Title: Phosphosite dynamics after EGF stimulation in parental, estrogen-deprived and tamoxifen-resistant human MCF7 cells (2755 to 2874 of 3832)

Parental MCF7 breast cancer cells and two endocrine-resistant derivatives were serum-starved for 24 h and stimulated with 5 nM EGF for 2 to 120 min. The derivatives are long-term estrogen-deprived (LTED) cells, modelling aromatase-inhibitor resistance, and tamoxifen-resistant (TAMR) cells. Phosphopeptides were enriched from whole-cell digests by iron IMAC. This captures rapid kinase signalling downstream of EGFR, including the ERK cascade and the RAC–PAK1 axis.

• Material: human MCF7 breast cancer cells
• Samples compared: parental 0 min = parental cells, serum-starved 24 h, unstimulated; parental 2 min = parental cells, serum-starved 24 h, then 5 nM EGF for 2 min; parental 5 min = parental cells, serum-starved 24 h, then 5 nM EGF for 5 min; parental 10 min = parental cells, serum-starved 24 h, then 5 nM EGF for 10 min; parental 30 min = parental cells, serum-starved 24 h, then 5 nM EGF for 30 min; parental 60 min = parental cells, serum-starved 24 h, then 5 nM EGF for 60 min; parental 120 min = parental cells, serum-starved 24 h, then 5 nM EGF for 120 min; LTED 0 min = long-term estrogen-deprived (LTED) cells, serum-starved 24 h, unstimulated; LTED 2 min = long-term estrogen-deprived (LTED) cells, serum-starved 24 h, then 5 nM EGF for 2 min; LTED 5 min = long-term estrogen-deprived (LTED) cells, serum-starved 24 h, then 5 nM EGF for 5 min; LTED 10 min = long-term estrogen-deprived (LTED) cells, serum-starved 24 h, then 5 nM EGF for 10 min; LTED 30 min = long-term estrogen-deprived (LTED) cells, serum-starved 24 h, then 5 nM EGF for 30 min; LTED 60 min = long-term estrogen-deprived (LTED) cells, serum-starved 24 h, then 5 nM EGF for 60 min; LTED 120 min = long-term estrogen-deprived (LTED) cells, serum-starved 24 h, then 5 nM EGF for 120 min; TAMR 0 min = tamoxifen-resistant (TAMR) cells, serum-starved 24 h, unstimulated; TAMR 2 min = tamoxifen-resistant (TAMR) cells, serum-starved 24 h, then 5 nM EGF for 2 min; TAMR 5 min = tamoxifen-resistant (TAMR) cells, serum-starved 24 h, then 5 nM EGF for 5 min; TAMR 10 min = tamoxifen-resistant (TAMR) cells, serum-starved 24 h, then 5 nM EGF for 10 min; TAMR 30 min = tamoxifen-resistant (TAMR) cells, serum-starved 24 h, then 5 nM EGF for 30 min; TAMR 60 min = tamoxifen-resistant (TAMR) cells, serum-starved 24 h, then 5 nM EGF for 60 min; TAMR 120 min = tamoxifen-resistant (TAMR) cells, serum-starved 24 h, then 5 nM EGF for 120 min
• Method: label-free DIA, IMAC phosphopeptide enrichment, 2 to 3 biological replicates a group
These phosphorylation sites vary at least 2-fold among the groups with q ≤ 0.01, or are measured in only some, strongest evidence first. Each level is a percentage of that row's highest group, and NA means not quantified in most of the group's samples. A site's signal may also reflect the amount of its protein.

Gene	Site	Protein id	Protein name	parental 0 min	parental 2 min	parental 5 min	parental 10 min	parental 30 min	parental 60 min	parental 120 min	LTED 0 min	LTED 2 min	LTED 5 min	LTED 10 min	LTED 30 min	LTED 60 min	LTED 120 min	TAMR 0 min	TAMR 2 min	TAMR 5 min	TAMR 10 min	TAMR 30 min	TAMR 60 min	TAMR 120 min
JAG2	S1208	Q9Y219	Protein jagged-2	18	NA	NA	24	31	27	31	91	57	61	96	100	86	98	20	NA	NA	NA	35	32	24
WASHC4	S1157	Q2M389	WASH complex subunit 4	100	98	82	89	93	89	81	NA	NA	27	27	26	NA	NA	86	49	56	57	58	65	64
C19orf44	S213	Q9H6X5	Uncharacterized protein C19orf44	90	100	95	90	94	85	85	26	NA	NA	NA	NA	NA	NA	NA	NA	NA	NA	NA	NA	NA
MEX3C	S545	Q5U5Q3	RNA-binding E3 ubiquitin-protein ligase MEX3C	87	82	79	100	62	58	65	29	NA	22	27	26	27	22	27	24	NA	21	35	22	21
PABIR2	S115	Q7Z309	PABIR family member 2	30	26	27	30	38	29	32	74	69	82	82	80	74	79	100	94	79	86	81	80	68
SPTAN1	S1217	Q13813	Spectrin alpha chain, non-erythrocytic 1	77	85	80	76	100	60	89	76	69	44	65	36	64	84	21	35	21	22	30	33	24
MED1	S1536	Q15648	Mediator of RNA polymerase II transcription subunit 1	100	82	53	60	70	60	71	NA	NA	23	NA	NA	NA	NA	41	NA	NA	26	NA	NA	NA
PRKD2	S214	Q9BZL6	Serine/threonine-protein kinase D2	36	51	41	34	32	45	41	24	21	25	25	24	27	23	22	74	100	28	25	16	15
KRT8	S142	P05787	Keratin, type II cytoskeletal 8	84	100	95	80	93	78	90	46	44	49	41	36	33	42	53	34	45	46	51	42	55
BRD7	S279	Q9NPI1	Bromodomain-containing protein 7	38	37	38	29	37	33	33	79	64	85	59	71	63	63	85	100	68	77	75	86	78
GAB2	T391	Q9UQC2	GRB2-associated-binding protein 2	NA	NA	NA	NA	NA	NA	NA	30	61	100	57	47	44	18	NA	NA	NA	NA	NA	NA	NA
CXCR4	S339	P61073	C-X-C chemokine receptor type 4	NA	NA	NA	NA	NA	NA	NA	21	30	73	100	73	42	34	NA	NA	NA	NA	NA	NA	NA
KMT2A	S1056	Q03164	Histone-lysine N-methyltransferase 2A	31	29	37	40	39	35	24	NA	22	37	24	34	25	24	79	75	83	86	90	67	100
MCRIP2	S82	Q9BUT9	MAPK regulated corepressor interacting protein 2	NA	NA	NA	NA	NA	NA	28	20	NA	18	15	NA	NA	24	78	66	75	100	64	27	NA
KRT8	S13	P05787	Keratin, type II cytoskeletal 8	44	59	100	73	49	49	47	26	31	50	56	40	40	38	28	66	33	62	42	45	27
CLK4	S138	Q9HAZ1	Dual specificity protein kinase CLK4	30	36	36	22	36	26	35	27	17	24	19	17	20	22	67	100	52	94	67	54	93
MTDH	S568	Q86UE4	Protein LYRIC	38	52	49	35	43	58	40	89	91	87	78	87	89	100	31	29	24	25	27	29	34
SLC7A6OS	S168	Q96CW6	Probable RNA polymerase II nuclear localization protein SLC7A6OS	44	73	39	58	38	44	52	22	NA	33	16	46	27	32	90	63	50	100	88	87	74
PTPN14	S831	Q15678	Tyrosine-protein phosphatase non-receptor type 14	NA	15	NA	10	18	22	20	62	81	100	66	63	53	66	49	76	62	63	68	70	55
MTCH1	S381	Q9NZJ7	Mitochondrial carrier homolog 1	34	31	27	27	31	31	NA	72	81	72	75	96	100	77	NA	42	53	49	58	56	53
PTDSS1	S11	P48651	Phosphatidylserine synthase 1	NA	NA	22	NA	26	NA	23	33	NA	NA	NA	NA	NA	NA	96	95	78	66	83	100	84
RFX7	S1178	Q2KHR2	DNA-binding protein RFX7	54	55	44	58	51	54	44	71	75	79	91	98	100	92	28	35	33	24	28	29	30
MYO18A	S74	Q92614	Unconventional myosin-XVIIIa	100	77	71	66	71	100	97	40	41	24	36	39	40	38	53	27	NA	39	54	72	85
CFL1	S156	P23528	Cofilin-1	46	46	40	44	35	40	48	33	36	42	32	36	37	42	100	81	58	90	78	79	78
ABI1	S222	Q8IZP0	Abl interactor 1	17	NA	14	16	14	15	22	37	51	54	27	43	38	18	68	96	100	39	45	34	33
CUX1	S1496	P39880	Homeobox protein cut-like 1	23	13	NA	21	17	17	NA	NA	NA	NA	NA	NA	NA	NA	NA	100	79	NA	NA	NA	NA
EEF1B2	S8	P24534	Elongation factor 1-beta	45	43	37	43	36	38	43	40	34	31	30	32	32	38	100	78	74	94	83	86	87
RAI1	S805	Q7Z5J4	Retinoic acid-induced protein 1	56	57	56	56	52	60	50	27	36	31	26	28	26	24	100	76	94	92	88	92	88
KIF1B	S1605	O60333	Kinesin-like protein KIF1B	NA	NA	NA	NA	23	20	NA	35	NA	55	38	61	41	36	99	100	92	94	100	96	81
ATF7IP	S57	Q6VMQ6	Activating transcription factor 7-interacting protein 1	99	88	87	98	86	100	87	37	37	26	42	39	50	45	88	61	80	77	71	84	66
MAPT	T548 and/or S552	P10636	Microtubule-associated protein tau	98	95	85	87	100	92	94	53	61	57	56	53	49	55	43	29	25	29	27	29	29
FARP2	S340 and/or S344	O94887	FERM, ARHGEF and pleckstrin domain-containing protein 2	80	92	79	92	100	84	83	NA	NA	NA	25	NA	NA	30	78	76	68	57	73	NA	41
GOLM2	S328	Q6P4E1	Protein GOLM2	NA	NA	NA	NA	NA	NA	NA	NA	32	29	27	33	45	51	78	78	92	77	97	100	99
KAT7	S10	O95251	Histone acetyltransferase KAT7	22	21	42	89	100	83	57	41	39	47	63	85	80	67	20	37	63	70	81	73	49
ITIH6	S175	Q6UXX5	Inter-alpha-trypsin inhibitor heavy chain H6	34	39	37	39	27	35	37	22	31	27	28	19	22	23	NA	96	100	92	92	85	72
PLEKHA6	S448	Q9Y2H5	Pleckstrin homology domain-containing family A member 6	61	93	98	100	91	67	87	41	39	49	53	37	48	46	32	50	53	48	21	24	32
MAGI3	S1034	Q5TCQ9	Membrane-associated guanylate kinase, WW and PDZ domain-containing protein 3	31	40	25	32	37	28	30	54	55	53	42	53	42	49	73	95	90	80	82	89	100
DMXL1	S324	Q9Y485	DmX-like protein 1	100	87	52	70	71	77	48	42	14	27	16	11	16	15	52	73	74	59	71	39	66
RREB1	S1238	Q92766	Ras-responsive element-binding protein 1	34	34	38	40	33	36	32	23	32	48	70	44	37	29	26	82	100	67	49	35	30
TP53BP1	S222	Q12888	TP53-binding protein 1	81	41	69	68	68	71	69	95	100	81	89	92	97	95	52	38	32	28	31	56	55
IRS1	S330	P35568	Insulin receptor substrate 1	35	39	82	97	49	41	37	NA	32	47	52	40	32	NA	34	49	80	100	88	62	55
MARCKSL1	S22	P49006	MARCKS-related protein	100	81	72	65	61	76	73	64	55	69	58	62	57	51	28	21	24	22	23	23	20
BRWD1	S696	Q9NSI6	Bromodomain and WD repeat-containing protein 1	52	42	59	81	43	40	36	25	30	59	73	49	42	27	29	57	100	90	75	44	38
DSN1	S30	Q9H410	Kinetochore-associated protein DSN1 homolog	78	83	86	82	100	90	79	46	62	49	74	69	61	83	NA	43	42	25	61	45	26
ZBTB21	S411	Q9ULJ3	Zinc finger and BTB domain-containing protein 21	16	19	38	47	32	23	15	21	24	49	52	43	42	32	40	27	100	90	86	61	70
SYTL5	S147	Q8TDW5	Synaptotagmin-like protein 5	87	65	64	100	42	65	51	NA	NA	NA	NA	NA	NA	NA	39	14	12	26	17	15	25
HDAC7	S155	Q8WUI4	Histone deacetylase 7	76	67	48	60	50	43	51	32	26	33	21	29	33	NA	85	71	100	80	86	86	83
ARID4B	S1153	Q4LE39	AT-rich interactive domain-containing protein 4B	100	98	83	99	89	93	96	36	41	42	38	38	38	46	31	24	52	29	33	31	40
ACTN1	S404	P12814	Alpha-actinin-1	34	32	40	29	36	48	31	90	95	66	96	100	81	82	80	41	52	62	79	87	60
SYNE1	S8305	Q8NF91	Nesprin-1	93	100	87	80	96	97	81	21	19	22	22	18	20	21	34	28	42	26	41	38	27
TUFM	T65	P49411	Elongation factor Tu, mitochondrial	37	35	43	36	NA	NA	23	NA	NA	NA	NA	NA	NA	NA	28	100	NA	28	23	15	19
PTGFRN	S875	Q9P2B2	Prostaglandin F2 receptor negative regulator	24	45	72	91	56	36	31	50	54	58	78	57	55	61	62	65	99	100	83	71	50
AFTPH	T617	Q6ULP2	Aftiphilin	12	NA	50	49	19	16	14	24	25	74	100	78	45	27	NA	52	50	50	24	20	12
BRAT1	S742	Q6PJG6	Integrator complex assembly factor BRAT1	100	96	97	86	88	66	83	46	44	43	47	38	29	33	39	31	48	47	34	31	26
AFF4	S706	Q9UHB7	AF4/FMR2 family member 4	51	53	53	56	56	60	59	33	31	38	25	36	31	36	81	95	87	80	89	100	93
TCF25	T106	Q9BQ70	Ribosome quality control complex subunit TCF25	56	99	100	80	83	74	75	40	38	38	44	34	33	37	85	77	77	64	61	58	62
LMNB1	S404	P20700	Lamin-B1	18	15	23	15	23	41	41	51	62	43	100	51	96	82	76	78	83	63	80	48	50
RALGPS2	T58	Q86X27	Ras-specific guanine nucleotide-releasing factor RalGPS2	NA	NA	NA	NA	NA	12	77	NA	NA	NA	NA	NA	NA	NA	65	NA	NA	NA	NA	100	NA
SIPA1L2	S194	Q9P2F8	Signal-induced proliferation-associated 1-like protein 2	NA	NA	NA	NA	NA	NA	21	93	78	100	81	89	91	82	NA	NA	NA	NA	NA	NA	NA
NASP	S244	P49321	Nuclear autoantigenic sperm protein	37	20	35	23	32	41	32	62	60	66	68	48	78	77	93	89	92	57	100	91	85
STK26	S300	Q9P289	Serine/threonine-protein kinase 26	35	29	26	31	32	32	41	58	75	70	67	65	43	42	78	77	67	90	87	82	100
IRS1	S1145	P35568	Insulin receptor substrate 1	85	87	100	89	90	86	80	32	26	24	22	22	29	27	58	45	51	50	53	51	55
FRMD4A	S681	Q9P2Q2	FERM domain-containing protein 4A	83	98	81	100	64	53	95	NA	NA	28	NA	NA	NA	33	21	NA	18	22	NA	22	23
ALMS1	S464	Q8TCU4	Centrosome-associated protein ALMS1	87	88	NA	NA	92	100	96	NA	NA	NA	NA	NA	NA	NA	NA	NA	NA	NA	NA	NA	22
PPIL1	S149	Q9Y3C6	Peptidyl-prolyl cis-trans isomerase-like 1	NA	NA	NA	NA	NA	NA	NA	NA	16	NA	NA	NA	NA	NA	100	38	NA	NA	31	65	NA
ARHGEF17	S79	Q96PE2	Rho guanine nucleotide exchange factor 17	93	96	99	92	99	100	93	46	51	53	53	58	53	62	NA	NA	NA	NA	NA	NA	24
UTP20	S2601	O75691	Small subunit processome component 20 homolog	100	69	78	74	64	75	91	35	37	31	28	31	33	36	45	81	69	77	60	57	70
RBM42	S135	Q9BTD8	RNA-binding protein 42	34	31	37	28	21	34	30	43	42	45	45	29	30	28	79	100	99	98	61	31	46
CARHSP1	S30	Q9Y2V2	Calcium-regulated heat-stable protein 1	33	19	18	20	20	18	29	50	28	38	36	38	43	34	64	77	47	72	77	73	100
RTKN	S520	Q9BST9	Rhotekin	44	84	88	74	58	52	37	16	28	34	57	38	51	28	46	64	88	100	64	71	64
CEP135	S356	Q66GS9	Centrosomal protein of 135 kDa	93	96	97	100	95	95	78	61	55	64	66	59	76	78	33	39	38	39	42	47	36
SYNE2	S6389	Q8WXH0	Nesprin-2	NA	NA	40	40	34	14	14	22	33	64	95	100	63	38	15	29	63	62	57	35	20
PARP1	S782	P09874	Poly [ADP-ribose] polymerase 1	23	24	19	NA	20	18	40	NA	12	NA	14	18	24	24	32	42	29	42	76	83	100
MYO1D	S571	O94832	Unconventional myosin-Id	67	91	98	96	96	100	93	85	83	58	60	89	91	58	35	21	46	48	38	45	55
SPAG1	S418	Q07617	Sperm-associated antigen 1	60	64	62	49	60	69	79	100	99	94	76	86	85	88	35	35	39	36	38	35	40
STK10	T14	O94804	Serine/threonine-protein kinase 10	NA	NA	NA	NA	NA	NA	NA	NA	NA	19	NA	NA	NA	NA	15	100	84	16	NA	NA	NA
NOPCHAP1	S181	Q8N5I9	NOP protein chaperone 1	100	88	60	75	66	51	97	41	40	37	38	53	38	45	48	22	25	26	20	34	31
TJAP1	S220	Q5JTD0	Tight junction-associated protein 1	NA	17	25	NA	NA	NA	19	NA	NA	NA	NA	NA	NA	NA	NA	100	NA	NA	NA	NA	36
ATN1	S34	P54259	Atrophin-1	41	35	34	36	37	40	37	36	32	36	32	34	32	33	92	70	89	88	92	94	100
BAHCC1	S2124	Q9P281	BAH and coiled-coil domain-containing protein 1	100	61	60	60	70	72	83	64	41	50	NA	52	46	NA	NA	18	28	NA	21	NA	35
ZC3H13	S64	Q5T200	Zinc finger CCCH domain-containing protein 13	89	78	78	83	48	80	90	96	98	83	100	49	88	100	48	39	40	43	30	31	40
TRIM33	T781	Q9UPN9	E3 ubiquitin-protein ligase TRIM33	21	52	35	26	31	25	30	NA	21	26	NA	21	23	28	53	81	100	75	83	72	57
PHF2	S539	O75151	Lysine-specific demethylase PHF2	42	43	40	41	44	44	41	65	65	66	65	73	76	79	95	77	83	80	81	100	91
PTPN13	S938	Q12923	Tyrosine-protein phosphatase non-receptor type 13	29	NA	27	29	NA	34	36	86	66	NA	87	100	100	98	NA	NA	NA	26	33	NA	NA
BRD1	S814	O95696	Bromodomain-containing protein 1	100	77	64	49	55	62	75	56	44	28	26	24	31	31	40	19	20	28	26	38	46
ARHGEF26	S280	Q96DR7	Rho guanine nucleotide exchange factor 26	21	17	20	19	NA	20	17	25	39	44	25	30	31	23	42	100	100	59	52	41	35
MAP4K4	S639	O95819	Mitogen-activated protein kinase kinase kinase kinase 4	82	100	72	77	76	80	79	54	24	42	32	40	35	41	40	34	37	26	41	38	38
C1QBP	S213	Q07021	Complement component 1 Q subcomponent-binding protein, mitochondrial	NA	NA	NA	NA	NA	NA	NA	NA	12	NA	NA	16	NA	18	NA	84	NA	84	NA	NA	100
LTBP1	S1616	Q14766	Latent-transforming growth factor beta-binding protein 1	29	30	28	23	30	29	33	28	22	32	NA	30	36	38	56	71	96	100	63	64	84
GAB1	S266	Q13480	GRB2-associated-binding protein 1	30	47	70	51	33	30	30	53	72	100	81	73	61	58	59	97	89	72	52	35	37
TNKS1BP1	S422	Q9C0C2	182 kDa tankyrase-1-binding protein	NA	NA	NA	NA	NA	NA	NA	NA	NA	NA	13	NA	14	NA	82	89	100	90	87	NA	71
AKT1S1	S183	Q96B36	Proline-rich AKT1 substrate 1	37	61	93	65	50	47	48	43	57	84	92	78	72	52	60	68	72	100	76	71	61
MDM4	S367	O15151	Protein Mdm4	85	93	59	66	74	100	89	31	38	31	36	32	23	40	63	50	58	55	43	52	93
AEBP2	S206	Q6ZN18	Zinc finger protein AEBP2	77	64	74	86	100	81	79	41	31	41	41	41	41	40	31	12	29	26	34	33	33
WRNIP1	S75	Q96S55	ATPase WRNIP1	47	54	90	100	77	63	58	43	48	79	78	75	70	64	57	70	96	77	80	73	61
PPFIA1	S708	Q13136	Liprin-alpha-1	62	66	100	42	69	78	90	43	36	67	95	43	59	53	12	31	27	32	26	28	19
ARID2	S1496	Q68CP9	AT-rich interactive domain-containing protein 2	48	60	55	57	46	36	40	66	63	62	76	74	57	53	100	92	88	95	89	100	75
JMY	S713	Q8N9B5	Junction-mediating and -regulatory protein	100	93	95	81	85	78	85	38	29	33	30	35	39	32	25	22	26	32	29	28	34
DCAF10	S63	Q5QP82	DDB1- and CUL4-associated factor 10	53	42	37	39	38	50	56	35	NA	26	15	54	21	NA	62	75	88	85	100	71	91
TTC7A	S51	Q9ULT0	Tetratricopeptide repeat protein 7A	100	86	80	78	92	73	87	37	35	32	29	34	33	37	29	28	26	25	28	26	29
ARHGEF12	S41	Q9NZN5	Rho guanine nucleotide exchange factor 12	25	20	NA	26	16	17	NA	59	39	45	34	29	46	34	50	89	100	23	27	25	26
PHF3	S1614	Q92576	PHD finger protein 3	99	100	99	98	94	93	77	68	60	60	60	50	45	40	75	73	63	65	61	52	57
CLASP1	S1091	Q7Z460	CLIP-associating protein 1	57	56	55	69	48	81	63	71	78	77	98	100	98	88	44	20	NA	32	44	53	46
TRIM25	T91	Q14258	E3 ubiquitin/ISG15 ligase TRIM25	30	21	54	56	38	27	NA	27	NA	51	71	70	16	NA	NA	100	68	54	44	NA	NA
PREX1	S1182	Q8TCU6	Phosphatidylinositol 3,4,5-trisphosphate-dependent Rac exchanger 1 protein	NA	NA	NA	NA	NA	NA	NA	46	81	100	46	48	47	25	22	29	28	38	20	19	20
CARHSP1	S32	Q9Y2V2	Calcium-regulated heat-stable protein 1	33	19	18	20	20	18	29	50	28	38	36	38	43	34	64	78	48	72	77	73	100
RIOK2	S350	Q9BVS4	Serine/threonine-protein kinase RIO2	66	65	58	69	79	71	100	22	22	37	20	42	19	33	47	75	24	78	64	62	91
FASN	S2198	P49327	Fatty acid synthase	31	52	22	NA	31	44	NA	100	77	85	94	93	84	81	32	26	35	31	31	38	41
UBA2	S229	Q9UBT2	SUMO-activating enzyme subunit 2	32	NA	27	NA	28	NA	30	30	36	NA	35	42	54	65	82	68	69	86	93	85	100
NASP	S189	P49321	Nuclear autoantigenic sperm protein	25	32	31	31	29	33	33	89	96	97	100	89	78	71	51	72	58	56	52	46	34
TASOR	S927	Q9UK61	Protein TASOR	100	87	68	76	75	92	86	56	48	48	49	50	54	58	19	43	21	27	19	24	29
PPP1R3F	S547	Q6ZSY5	Protein phosphatase 1 regulatory subunit 3F	88	80	62	50	47	83	75	73	100	68	92	83	56	94	34	41	33	31	30	28	27
NPAS3	S639	Q8IXF0	Neuronal PAS domain-containing protein 3	100	90	89	76	91	85	79	NA	NA	NA	15	21	NA	NA	NA	NA	NA	NA	NA	NA	NA
LRCH3	S324	Q96II8	DISP complex protein LRCH3	56	67	56	61	69	55	54	83	100	99	100	90	99	92	32	44	48	42	60	47	50
WEE1	S139	P30291	Wee1-like protein kinase	94	87	62	59	84	93	99	85	74	58	44	61	86	100	55	29	13	18	NA	43	38
UBXN7	S288	O94888	UBX domain-containing protein 7	28	24	25	32	14	24	24	25	48	45	51	25	24	46	71	43	37	100	44	49	55
DAPK2	S349	Q9UIK4	Death-associated protein kinase 2	17	21	27	25	18	27	14	73	93	73	100	97	64	92	14	16	13	13	NA	NA	NA
CAMSAP2	S464	Q08AD1	Calmodulin-regulated spectrin-associated protein 2	57	52	53	51	49	53	48	49	48	46	51	46	47	31	94	77	100	90	66	79	72
JPH1	S590	Q9HDC5	Junctophilin-1	NA	NA	NA	NA	NA	NA	NA	96	78	82	83	85	100	NA	NA	14	NA	NA	NA	NA	NA
ARHGEF17	S619	Q96PE2	Rho guanine nucleotide exchange factor 17	27	56	71	82	100	79	53	16	21	33	29	29	38	26	NA	NA	NA	NA	NA	NA	NA